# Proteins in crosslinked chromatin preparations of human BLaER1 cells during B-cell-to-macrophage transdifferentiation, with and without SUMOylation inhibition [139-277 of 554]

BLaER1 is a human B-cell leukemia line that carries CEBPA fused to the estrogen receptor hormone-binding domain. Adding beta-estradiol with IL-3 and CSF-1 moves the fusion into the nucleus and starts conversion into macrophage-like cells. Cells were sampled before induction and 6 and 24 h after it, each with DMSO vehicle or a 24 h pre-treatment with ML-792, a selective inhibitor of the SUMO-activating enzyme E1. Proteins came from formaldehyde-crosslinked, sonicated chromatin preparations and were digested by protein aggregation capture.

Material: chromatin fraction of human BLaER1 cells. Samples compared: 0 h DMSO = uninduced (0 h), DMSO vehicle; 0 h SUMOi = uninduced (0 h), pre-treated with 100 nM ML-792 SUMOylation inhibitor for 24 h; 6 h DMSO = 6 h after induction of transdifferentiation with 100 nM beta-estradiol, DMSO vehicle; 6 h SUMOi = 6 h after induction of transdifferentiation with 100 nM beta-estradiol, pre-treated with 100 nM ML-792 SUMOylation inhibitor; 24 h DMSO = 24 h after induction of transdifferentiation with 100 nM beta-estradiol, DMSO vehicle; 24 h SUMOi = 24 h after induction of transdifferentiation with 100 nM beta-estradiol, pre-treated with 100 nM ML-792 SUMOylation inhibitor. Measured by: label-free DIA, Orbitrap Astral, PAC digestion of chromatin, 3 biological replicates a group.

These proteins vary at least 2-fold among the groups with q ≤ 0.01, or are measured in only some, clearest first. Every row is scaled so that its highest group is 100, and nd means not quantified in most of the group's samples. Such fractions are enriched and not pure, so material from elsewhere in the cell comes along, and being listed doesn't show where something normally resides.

Gene	Protein name	0 h DMSO	0 h SUMOi	6 h DMSO	6 h SUMOi	24 h DMSO	24 h SUMOi
VAV1	Proto-oncogene vav	80	100	48	72	56	36
SLC2A3/SLC2A14	Solute carrier family 2, facilitated glucose transporter member 3	19	17	99	39	100	51
TPT1	Translationally-controlled tumor protein	40	37	82	73	74	100
OSTF1	Osteoclast-stimulating factor 1	33	39	50	28	88	100
FLI1	Friend leukemia integration 1 transcription factor	71	65	100	57	68	32
ARFIP1	Arfaptin-1	38	38	47	55	73	100
ARRB2	Beta-arrestin-2	33	44	39	33	100	47
PIK3AP1	Phosphoinositide 3-kinase adapter protein 1	37	43	41	41	100	71
TPI1	Triosephosphate isomerase	35	40	60	50	74	100
TRAF3IP3	TRAF3-interacting JNK-activating modulator	nd	18	nd	nd	100	25
HIP1R	Huntingtin-interacting protein 1-related protein	92	81	100	62	38	39
CD22	B-cell receptor CD22	74	72	100	74	27	27
POR	NADPH--cytochrome P450 reductase	41	48	36	58	71	100
C12orf57	Protein C10	64	81	100	74	30	35
PLEKHO2	Pleckstrin homology domain-containing family O member 2	18	nd	100	nd	73	72
ZFAND5	AN1-type zinc finger protein 5	26	22	42	100	58	92
S100A4	Protein S100-A4	41	42	60	60	100	94
NUP205	Nuclear pore complex protein Nup205	100	93	54	49	43	40
ASNS	Asparagine synthetase [glutamine-hydrolyzing]	100	100	80	80	42	33
NUCB1	Nucleobindin-1	31	35	52	55	51	100
NUDT3	Diphosphoinositol polyphosphate phosphohydrolase 1	29	40	42	43	100	63
TLE4	Transducin-like enhancer protein 4	100	89	37	74	39	29
MTCL1	Microtubule cross-linking factor 1	100	70	83	70	40	40
RSU1	Ras suppressor protein 1	49	43	57	54	100	92
CYB5B	Cytochrome b5 type B	29	23	23	40	73	100
MRPL24	Large ribosomal subunit protein uL24m	100	64	31	71	40	22
RPL6	Large ribosomal subunit protein eL6	100	94	79	77	54	40
EEA1	Early endosome antigen 1	40	33	51	52	69	100
NSFL1C	NSFL1 cofactor p47	37	43	60	56	77	100
TAGLN2	Transgelin-2	45	43	62	63	79	100
PEPD	Xaa-Pro dipeptidase	42	36	74	60	100	88
CD38	ADP-ribosyl cyclase/cyclic ADP-ribose hydrolase 1	46	29	100	38	55	29
CBX4	E3 SUMO-protein ligase CBX4	22	33	100	48	72	37
RPL13	Large ribosomal subunit protein eL13	100	99	85	84	59	40
RCN1	Reticulocalbin-1	33	45	58	52	66	100
GJA1	Gap junction alpha-1 protein	100	79	40	82	24	nd
CYFIP2	Cytoplasmic FMR1-interacting protein 2	100	99	54	65	44	37
DNAJA1	DnaJ homolog subfamily A member 1	100	86	88	85	42	45
LAMP2	Lysosome-associated membrane glycoprotein 2	28	17	43	34	55	100
RPL4	Large ribosomal subunit protein uL4	96	100	75	80	54	44
RCSD1	CapZ-interacting protein	38	53	44	53	100	58
UBE2V1	Ubiquitin-conjugating enzyme E2 variant 1	37	37	57	53	72	100
HLA-A	HLA class I histocompatibility antigen, A alpha chain	38	61	54	73	54	100
INTS2	Integrator complex subunit 2	100	97	38	64	31	27
IQGAP2	Ras GTPase-activating-like protein IQGAP2	58	48	51	47	100	44
COX5A	Cytochrome c oxidase subunit 5A, mitochondrial	38	43	73	72	74	100
RPS8	Small ribosomal subunit protein eS8	96	100	92	93	65	46
RPL8	Large ribosomal subunit protein uL2	100	95	90	88	65	45
CAD	Multifunctional protein CAD	100	97	63	62	43	35
DUSP3	Dual specificity protein phosphatase 3	34	47	52	42	100	98
PSME1	Proteasome activator complex subunit 1	42	46	69	65	87	100
RPL15	Large ribosomal subunit protein eL15	89	100	68	81	52	38
RPS26	Small ribosomal subunit protein eS26	100	92	91	85	65	46
VASP	Vasodilator-stimulated phosphoprotein	35	35	42	48	66	100
CYCS	Cytochrome c	37	40	58	61	85	100
HVCN1	Voltage-gated hydrogen channel 1	21	35	19	22	100	28
NUCKS1	Nuclear ubiquitous casein and cyclin-dependent kinase substrate 1	30	45	39	38	80	100
NCF1	Neutrophil cytosol factor 1	nd	nd	nd	nd	100	56
RAB8B	Ras-related protein Rab-8B	100	72	89	64	47	36
STEAP3	Metalloreductase STEAP3	77	70	100	89	29	20
PLEC	Plectin	38	34	38	42	100	53
PFN1	Profilin-1	44	47	67	62	94	100
USP48	Ubiquitin carboxyl-terminal hydrolase 48	56	63	38	49	72	100
MAP2K6	Dual specificity mitogen-activated protein kinase kinase 6	59	58	30	100	nd	20
CTNNBL1	Beta-catenin-like protein 1	41	45	35	51	43	100
LGALS9	Galectin-9	100	92	58	71	88	23
RPS23	Small ribosomal subunit protein uS12	91	100	95	84	65	43
NCF4	Neutrophil cytosol factor 4	66	100	44	77	35	28
SUMO1	Small ubiquitin-related modifier 1	40	49	52	68	52	100
SH3BP1	SH3 domain-binding protein 1	43	39	56	44	94	100
WDR3	WD repeat-containing protein 3	100	70	40	48	30	30
RPL18	Large ribosomal subunit protein eL18	96	100	85	86	66	43
RPL7A	Large ribosomal subunit protein eL8	92	100	80	84	58	46
HSPE1	10 kDa heat shock protein, mitochondrial	39	45	66	68	72	100
HEBP1	Heme-binding protein 1	29	41	58	25	100	47
ETHE1	Persulfide dioxygenase ETHE1, mitochondrial	32	46	40	43	100	59
RRM2	Ribonucleoside-diphosphate reductase subunit M2	100	76	92	85	54	41
MYO18A	Unconventional myosin-XVIIIa	79	100	75	86	49	50
TMSB10	Thymosin beta-10	41	38	71	82	83	100
TMX1	Thioredoxin-related transmembrane protein 1	42	41	72	71	99	100
GLOD4	Glyoxalase domain-containing protein 4	46	44	59	60	87	100
NUDT5	ADP-sugar pyrophosphatase	39	37	51	49	100	76
HPSE	Heparanase	23	nd	21	23	100	41
TOMM20	Mitochondrial import receptor subunit TOM20 homolog	32	52	73	90	57	100
RPL3	Large ribosomal subunit protein uL3	92	100	80	92	61	43
TPP1	Tripeptidyl-peptidase 1	30	38	100	39	81	92
ERO1A	ERO1-like protein alpha	43	49	74	81	82	100
RPL34	Large ribosomal subunit protein eL34	92	100	65	80	59	41
ARHGAP45	Rho GTPase-activating protein 45	48	46	51	48	100	77
UBE2N	Ubiquitin-conjugating enzyme E2 N	44	47	72	65	82	100
RPL14	Large ribosomal subunit protein eL14	94	100	82	81	61	43
CAP1	Adenylyl cyclase-associated protein 1	48	55	59	58	92	100
ATP6V1G1	V-type proton ATPase subunit G 1	39	45	56	76	62	100
TUBB2A	Tubulin beta-2A chain	37	24	34	45	53	100
PGAM5	Serine/threonine-protein phosphatase PGAM5, mitochondrial	91	100	70	67	52	34
PRPF8	Pre-mRNA-processing-splicing factor 8	97	100	53	57	50	40
RPS11	Small ribosomal subunit protein uS17	93	100	85	82	66	45
UTP18	U3 small nucleolar RNA-associated protein 18 homolog	100	75	39	52	40	30
AAAS	Aladin	100	89	51	49	43	32
RPS4X	Small ribosomal subunit protein eS4, X isoform	100	97	90	91	66	47
PALM	Paralemmin-1	32	36	48	49	100	62
ADGRE5	Adhesion G protein-coupled receptor E5	24	27	62	40	59	100
RPL7L1	Ribosomal protein uL30-like	100	76	67	46	33	39
MYDGF	Myeloid-derived growth factor	42	35	61	81	71	100
CAMK2D	Calcium/calmodulin-dependent protein kinase type II subunit delta	100	86	84	92	45	41
LAMTOR1	Ragulator complex protein LAMTOR1	37	40	51	48	68	100
NOP10	H/ACA ribonucleoprotein complex subunit 3	84	85	100	63	25	31
MYO1B	Unconventional myosin-Ib	100	99	69	75	49	41
ATP5PF	ATP synthase peripheral stalk subunit F6, mitochondrial	44	41	53	60	98	100
KIF13B	Kinesin-like protein KIF13B	42	35	47	56	46	100
RCL1	RNA 3'-terminal phosphate cyclase-like protein	100	96	39	58	29	62
RPL32	Large ribosomal subunit protein eL32	100	85	56	81	60	38
CHP1	Calcineurin B homologous protein 1	32	38	61	64	90	100
NCSTN	Nicastrin	49	32	67	62	91	100
NOB1	RNA-binding protein NOB1	94	100	85	85	48	50
UTP14A	U3 small nucleolar RNA-associated protein 14 homolog A	100	67	49	54	29	35
MCM7	DNA replication licensing factor MCM7	100	85	81	67	54	42
NIBAN2	Protein Niban 2	33	29	29	43	100	71
VAV3	Guanine nucleotide exchange factor VAV3	100	95	71	67	40	44
RPL24	Large ribosomal subunit protein eL24	100	95	94	92	79	46
BCR	Breakpoint cluster region protein	90	100	79	78	46	38
SKIC2	Superkiller complex protein 2	97	100	52	73	51	38
ATP2B1	Plasma membrane calcium-transporting ATPase 1	27	28	31	53	44	100
PPFIBP1	Liprin-beta-1	45	38	52	60	43	100
LGALS3BP	Galectin-3-binding protein	35	55	35	70	54	100
BTK	Tyrosine-protein kinase BTK	99	100	64	74	59	41
GNL3	Guanine nucleotide-binding protein-like 3	100	97	78	73	49	44
HEATR1	HEAT repeat-containing protein 1	100	84	57	51	38	46
RPS9	Small ribosomal subunit protein uS4	100	97	81	83	66	48
MYL6	Myosin light polypeptide 6	45	48	65	60	83	100
LETM1	Mitochondrial proton/calcium exchanger protein	34	31	55	52	55	100
ALDH18A1	Delta-1-pyrroline-5-carboxylate synthase	95	100	56	64	41	42
ANP32B	Acidic leucine-rich nuclear phosphoprotein 32 family member B	49	46	61	65	97	100
RPL13A	Large ribosomal subunit protein uL13	94	100	88	93	73	47
LAS1L	Ribosomal biogenesis protein LAS1L	92	100	81	58	41	34
NUP188	Nucleoporin NUP188	98	100	68	67	32	39
CASP2	Caspase-2	100	93	69	74	59	32
ATP5PD	ATP synthase peripheral stalk subunit d, mitochondrial	41	42	67	53	79	100
NOC4L	Nucleolar complex protein 4 homolog	100	94	58	65	40	33